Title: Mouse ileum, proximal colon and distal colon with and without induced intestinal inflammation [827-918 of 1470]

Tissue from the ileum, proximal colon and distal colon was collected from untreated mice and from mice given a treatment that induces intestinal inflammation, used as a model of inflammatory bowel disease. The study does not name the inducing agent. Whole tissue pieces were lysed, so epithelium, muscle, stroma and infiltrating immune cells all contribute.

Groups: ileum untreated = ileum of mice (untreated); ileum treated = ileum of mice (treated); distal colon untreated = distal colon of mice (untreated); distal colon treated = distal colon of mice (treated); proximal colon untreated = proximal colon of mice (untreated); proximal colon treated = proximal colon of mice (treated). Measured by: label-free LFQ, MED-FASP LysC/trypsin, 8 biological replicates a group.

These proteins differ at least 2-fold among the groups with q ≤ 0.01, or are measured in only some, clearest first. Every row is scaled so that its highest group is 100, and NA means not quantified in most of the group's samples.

Ogn [Q62000]: ileum untreated = 30, ileum treated = 20, distal colon untreated = 74, distal colon treated = 100, proximal colon untreated = 55, proximal colon treated = 49; Itih2 [Q61703]: ileum untreated = 42, ileum treated = 32, distal colon untreated = 33, distal colon treated = 90, proximal colon untreated = 44, proximal colon treated = 100; Akap7 [O55074]: ileum untreated = 93, ileum treated = 100, distal colon untreated = 55, distal colon treated = NA, proximal colon untreated = 37, proximal colon treated = NA; S100g [P97816]: ileum untreated = NA, ileum treated = NA, distal colon untreated = 7, distal colon treated = 7, proximal colon untreated = 25, proximal colon treated = 100; Itch [Q8C863]: ileum untreated = 100, ileum treated = 92, distal colon untreated = 58, distal colon treated = 58, proximal colon untreated = 57, proximal colon treated = 47; Cfi [Q61129]: ileum untreated = 51, ileum treated = 48, distal colon untreated = 36, distal colon treated = 87, proximal colon untreated = 46, proximal colon treated = 100; Exoc3l2 [D3YUP5]: ileum untreated = 100, ileum treated = 42, distal colon untreated = 32, distal colon treated = 36, proximal colon untreated = 34, proximal colon treated = 37; Ugt2b17 [P17717]: ileum untreated = 25, ileum treated = 23, distal colon untreated = NA, distal colon treated = NA, proximal colon untreated = 100, proximal colon treated = 46; Reg3g [O09049]: ileum untreated = 94, ileum treated = 100, distal colon untreated = NA, distal colon treated = NA, proximal colon untreated = NA, proximal colon treated = 30; Arl6ip1 [Q9JKW0]: ileum untreated = 98, ileum treated = 100, distal colon untreated = 41, distal colon treated = 46, proximal colon untreated = 52, proximal colon treated = 60; Pgm5 [Q8BZF8]: ileum untreated = 37, ileum treated = 31, distal colon untreated = 81, distal colon treated = 100, proximal colon untreated = 45, proximal colon treated = 54; Pcsk1n [Q9QXV0]: ileum untreated = 43, ileum treated = 44, distal colon untreated = 77, distal colon treated = 100, proximal colon untreated = 75, proximal colon treated = 91; Anks4b [Q8K3X6]: ileum untreated = 87, ileum treated = 100, distal colon untreated = 49, distal colon treated = 50, proximal colon untreated = 49, proximal colon treated = 45; Dgka [O88673]: ileum untreated = 82, ileum treated = 100, distal colon untreated = 38, distal colon treated = 60, proximal colon untreated = 32, proximal colon treated = 42; Ptprh [E9Q0N2]: ileum untreated = 83, ileum treated = 100, distal colon untreated = 33, distal colon treated = 39, proximal colon untreated = 32, proximal colon treated = 42; Akr1b1 [P45376]: ileum untreated = 49, ileum treated = 49, distal colon untreated = 99, distal colon treated = 100, proximal colon untreated = 65, proximal colon treated = 71; D630039A03Rik [Q8K0M7]: ileum untreated = 31, ileum treated = 30, distal colon untreated = 100, distal colon treated = 51, proximal colon untreated = 48, proximal colon treated = NA; Agpat4 [Q8K4X7]: ileum untreated = 58, ileum treated = 42, distal colon untreated = 100, distal colon treated = 96, proximal colon untreated = 100, proximal colon treated = 83; Akr1c13 [Q8VC28]: ileum untreated = 47, ileum treated = 45, distal colon untreated = 94, distal colon treated = 78, proximal colon untreated = 100, proximal colon treated = 82; Parp9 [Q8CAS9]: ileum untreated = 100, ileum treated = 98, distal colon untreated = 44, distal colon treated = 88, proximal colon untreated = 41, proximal colon treated = 74; Psmb9 [P28076]: ileum untreated = 100, ileum treated = 94, distal colon untreated = 31, distal colon treated = 60, proximal colon untreated = 30, proximal colon treated = 58.
Rdh9 [Q8K5C8]: ileum untreated = 100, ileum treated = 85, distal colon untreated = 51, distal colon treated = 89, proximal colon untreated = 22, proximal colon treated = 35; Tars3 [Q8BLY2]: ileum untreated = 35, ileum treated = 40, distal colon untreated = 100, distal colon treated = 58, proximal colon untreated = 49, proximal colon treated = 44; Gorasp1 [Q91X51]: ileum untreated = 42, ileum treated = 38, distal colon untreated = 72, distal colon treated = 55, proximal colon untreated = 100, proximal colon treated = 69; Trim14 [Q8BVW3]: ileum untreated = 92, ileum treated = 100, distal colon untreated = 48, distal colon treated = 62, proximal colon untreated = 64, proximal colon treated = 63; Agap2 [Q3UHD9]: ileum untreated = 21, ileum treated = NA, distal colon untreated = 100, distal colon treated = 45, proximal colon untreated = 52, proximal colon treated = 40; Pomgnt2 [Q8BW41]: ileum untreated = 46, ileum treated = 37, distal colon untreated = 50, distal colon treated = 50, proximal colon untreated = 100, proximal colon treated = 68; Rap2c [Q8BU31]: ileum untreated = 91, ileum treated = 100, distal colon untreated = 46, distal colon treated = 68, proximal colon untreated = 45, proximal colon treated = 66; Minpp1 [Q9Z2L6]: ileum untreated = 36, ileum treated = 39, distal colon untreated = 90, distal colon treated = 100, proximal colon untreated = 65, proximal colon treated = 50; Fmnl1 [Q9JL26]: ileum untreated = 73, ileum treated = 59, distal colon untreated = 32, distal colon treated = 97, proximal colon untreated = 35, proximal colon treated = 100; Pakap [O54931]: ileum untreated = 47, ileum treated = 41, distal colon untreated = 81, distal colon treated = 100, proximal colon untreated = 63, proximal colon treated = 85; Itsn1 [Q9Z0R4]: ileum untreated = 50, ileum treated = 58, distal colon untreated = 79, distal colon treated = 100, proximal colon untreated = 78, proximal colon treated = 86; Tmem254 [P0DN89]: ileum untreated = 48, ileum treated = 42, distal colon untreated = 100, distal colon treated = 87, proximal colon untreated = 89, proximal colon treated = 75; Pipox [Q9D826]: ileum untreated = 100, ileum treated = 100, distal colon untreated = NA, distal colon treated = NA, proximal colon untreated = 31, proximal colon treated = 29; Lamb2 [Q61292]: ileum untreated = 27, ileum treated = 25, distal colon untreated = 47, distal colon treated = 100, proximal colon untreated = 57, proximal colon treated = 75; Far2 [Q7TNT2]: ileum untreated = 100, ileum treated = 98, distal colon untreated = NA, distal colon treated = NA, proximal colon untreated = 28, proximal colon treated = NA; Irgm2 [A0A140LIF8]: ileum untreated = 80, ileum treated = 75, distal colon untreated = 28, distal colon treated = 98, proximal colon untreated = 24, proximal colon treated = 100; Cryzl2 [Q3UNZ8]: ileum untreated = 37, ileum treated = 35, distal colon untreated = 100, distal colon treated = 95, proximal colon untreated = 76, proximal colon treated = 84; Nadsyn1 [Q711T7]: ileum untreated = 84, ileum treated = 100, distal colon untreated = 64, distal colon treated = 41, proximal colon untreated = 66, proximal colon treated = 44; Aga [Q64191]: ileum untreated = 32, ileum treated = 35, distal colon untreated = 100, distal colon treated = 64, proximal colon untreated = 56, proximal colon treated = 58; Tap2 [P36371]: ileum untreated = 100, ileum treated = 63, distal colon untreated = 33, distal colon treated = 91, proximal colon untreated = 30, proximal colon treated = 75; Cda [P56389]: ileum untreated = 69, ileum treated = 100, distal colon untreated = 42, distal colon treated = 14, proximal colon untreated = 62, proximal colon treated = 34.
Mpeg1 [A1L314]: ileum untreated = 72, ileum treated = 55, distal colon untreated = 30, distal colon treated = 100, proximal colon untreated = 26, proximal colon treated = 77; Cd180 [Q62192]: ileum untreated = 67, ileum treated = 66, distal colon untreated = 35, distal colon treated = 100, proximal colon untreated = 31, proximal colon treated = 67; Sowahb [Q8BZW2]: ileum untreated = 100, ileum treated = 95, distal colon untreated = 39, distal colon treated = 37, proximal colon untreated = 55, proximal colon treated = 41; Tm9sf1 [Q9DBU0]: ileum untreated = 45, ileum treated = 40, distal colon untreated = 60, distal colon treated = 52, proximal colon untreated = 100, proximal colon treated = 67; Ig heavy chain V region AC38 205.12 (P06330): ileum untreated = 100, ileum treated = 98, distal colon untreated = 28, distal colon treated = 20, proximal colon untreated = 19, proximal colon treated = 17; Scarb2 [O35114]: ileum untreated = 40, ileum treated = 46, distal colon untreated = 46, distal colon treated = 91, proximal colon untreated = 66, proximal colon treated = 100; Dnajb12 [Q9QYI4]: ileum untreated = 100, ileum treated = 79, distal colon untreated = 46, distal colon treated = 44, proximal colon untreated = 54, proximal colon treated = 41; S100a11 [P50543]: ileum untreated = 44, ileum treated = 35, distal colon untreated = 59, distal colon treated = 73, proximal colon untreated = 55, proximal colon treated = 100; Apoh [Q01339]: ileum untreated = 58, ileum treated = 44, distal colon untreated = 38, distal colon treated = 100, proximal colon untreated = 40, proximal colon treated = 88; Mzb1 [Q9D8I1]: ileum untreated = 100, ileum treated = 43, distal colon untreated = 29, distal colon treated = 16, proximal colon untreated = 26, proximal colon treated = 16; Txndc5 [Q91W90]: ileum untreated = 60, ileum treated = 52, distal colon untreated = 48, distal colon treated = 36, proximal colon untreated = 100, proximal colon treated = 71; Inpp5b [Q8K337]: ileum untreated = 99, ileum treated = 100, distal colon untreated = 58, distal colon treated = 45, proximal colon untreated = 47, proximal colon treated = 55; Egfr [Q01279]: ileum untreated = 54, ileum treated = 42, distal colon untreated = 66, distal colon treated = 92, proximal colon untreated = 66, proximal colon treated = 100; Hexa [P29416]: ileum untreated = 54, ileum treated = 62, distal colon untreated = 100, distal colon treated = 100, proximal colon untreated = 40, proximal colon treated = 57; Lgals1 [P16045]: ileum untreated = 40, ileum treated = 33, distal colon untreated = 58, distal colon treated = 87, proximal colon untreated = 59, proximal colon treated = 100; Tbc1d2 [B1AVH7]: ileum untreated = 42, ileum treated = 39, distal colon untreated = 96, distal colon treated = 90, proximal colon untreated = 77, proximal colon treated = 100; Cd9 [P40240]: ileum untreated = 36, ileum treated = 34, distal colon untreated = 100, distal colon treated = 100, proximal colon untreated = 49, proximal colon treated = 50; Rida [P52760]: ileum untreated = 39, ileum treated = 44, distal colon untreated = 65, distal colon treated = 65, proximal colon untreated = 100, proximal colon treated = 63; Gbp3 [Q61107]: ileum untreated = 100, ileum treated = 78, distal colon untreated = 31, distal colon treated = 76, proximal colon untreated = 22, proximal colon treated = 58; Avl9 [Q80U56]: ileum untreated = 41, ileum treated = 76, distal colon untreated = 100, distal colon treated = 85, proximal colon untreated = 97, proximal colon treated = 68; Gsta3 [P30115]: ileum untreated = 37, ileum treated = 37, distal colon untreated = 100, distal colon treated = 71, proximal colon untreated = 46, proximal colon treated = 40.
Txndc17 [Q9CQM5]: ileum untreated = 70, ileum treated = 100, distal colon untreated = 47, distal colon treated = 37, proximal colon untreated = 48, proximal colon treated = 54; Myo19 [Q5SV80]: ileum untreated = 50, ileum treated = 35, distal colon untreated = 52, distal colon treated = 62, proximal colon untreated = 100, proximal colon treated = 66; Apoa2 [P09813]: ileum untreated = 100, ileum treated = 41, distal colon untreated = 23, distal colon treated = 96, proximal colon untreated = 39, proximal colon treated = 100; Mettl26 [Q9DCS2]: ileum untreated = 37, ileum treated = 35, distal colon untreated = 85, distal colon treated = 39, proximal colon untreated = 100, proximal colon treated = 56; Fam107b [Q3TGF2]: ileum untreated = 40, ileum treated = 39, distal colon untreated = 70, distal colon treated = 65, proximal colon untreated = 100, proximal colon treated = 73; Me1 [P06801]: ileum untreated = 60, ileum treated = 49, distal colon untreated = 36, distal colon treated = 32, proximal colon untreated = 100, proximal colon treated = 68; Cryab [P23927]: ileum untreated = 27, ileum treated = 21, distal colon untreated = 63, distal colon treated = 100, proximal colon untreated = 42, proximal colon treated = 70; Grb7 [Q03160]: ileum untreated = 99, ileum treated = 100, distal colon untreated = 75, distal colon treated = 40, proximal colon untreated = 78, proximal colon treated = 69; Npc2 [Q9Z0J0]: ileum untreated = 26, ileum treated = 27, distal colon untreated = 50, distal colon treated = 100, proximal colon untreated = 19, proximal colon treated = 39; Mgst1 [Q91VS7]: ileum untreated = 100, ileum treated = 77, distal colon untreated = 61, distal colon treated = 39, proximal colon untreated = 32, proximal colon treated = 48; Hsd17b8 [P50171]: ileum untreated = 49, ileum treated = 50, distal colon untreated = 85, distal colon treated = 86, proximal colon untreated = 100, proximal colon treated = 83; Cd44 [P15379]: ileum untreated = 42, ileum treated = 38, distal colon untreated = 41, distal colon treated = 55, proximal colon untreated = 87, proximal colon treated = 100; Aqp1 [Q02013]: ileum untreated = 70, ileum treated = 100, distal colon untreated = 29, distal colon treated = 30, proximal colon untreated = 38, proximal colon treated = 28; Sdcbp2 [Q99JZ0]: ileum untreated = 47, ileum treated = 34, distal colon untreated = 68, distal colon treated = 38, proximal colon untreated = 100, proximal colon treated = 77; Uncharacterized protein C2orf72 homolog (Q9CYS6): ileum untreated = 33, ileum treated = 41, distal colon untreated = 100, distal colon treated = 61, proximal colon untreated = 71, proximal colon treated = 56; Larp1b [F6U5V1]: ileum untreated = 79, ileum treated = 100, distal colon untreated = 34, distal colon treated = 31, proximal colon untreated = 33, proximal colon treated = 33; Sowahc [Q8C0J6]: ileum untreated = 41, ileum treated = 39, distal colon untreated = 100, distal colon treated = 54, proximal colon untreated = 48, proximal colon treated = 48; Abcb6 [Q9DC29]: ileum untreated = 43, ileum treated = 35, distal colon untreated = 59, distal colon treated = 41, proximal colon untreated = 100, proximal colon treated = 48; Arl1 [P61211]: ileum untreated = 56, ileum treated = 42, distal colon untreated = 100, distal colon treated = 75, proximal colon untreated = 99, proximal colon treated = 93; Zzef1 [Q5SSH7]: ileum untreated = 82, ileum treated = 100, distal colon untreated = 51, distal colon treated = 49, proximal colon untreated = 49, proximal colon treated = 49; Tvp23b [Q9D8T4]: ileum untreated = 31, ileum treated = 26, distal colon untreated = 64, distal colon treated = 42, proximal colon untreated = 100, proximal colon treated = 40.
Stx17 [Q9D0I4]: ileum untreated = 47, ileum treated = 46, distal colon untreated = 51, distal colon treated = 46, proximal colon untreated = 100, proximal colon treated = 78; Renbp [P82343]: ileum untreated = 75, ileum treated = 74, distal colon untreated = 51, distal colon treated = 94, proximal colon untreated = 47, proximal colon treated = 100; Dpp7 [Q9ET22]: ileum untreated = 49, ileum treated = 58, distal colon untreated = 87, distal colon treated = 100, proximal colon untreated = 71, proximal colon treated = 78; Pex6 [Q99LC9]: ileum untreated = 91, ileum treated = 100, distal colon untreated = 46, distal colon treated = 49, proximal colon untreated = 70, proximal colon treated = 62; Col18a1 [P39061]: ileum untreated = 65, ileum treated = 59, distal colon untreated = 38, distal colon treated = 78, proximal colon untreated = 50, proximal colon treated = 100; Slc25a13 [Q9QXX4]: ileum untreated = 50, ileum treated = 55, distal colon untreated = 87, distal colon treated = 92, proximal colon untreated = 100, proximal colon treated = 90; Nipsnap1 [O55125]: ileum untreated = 43, ileum treated = 49, distal colon untreated = 89, distal colon treated = 69, proximal colon untreated = 100, proximal colon treated = 61; Pnp [P23492]: ileum untreated = 92, ileum treated = 100, distal colon untreated = 50, distal colon treated = 61, proximal colon untreated = 49, proximal colon treated = 64.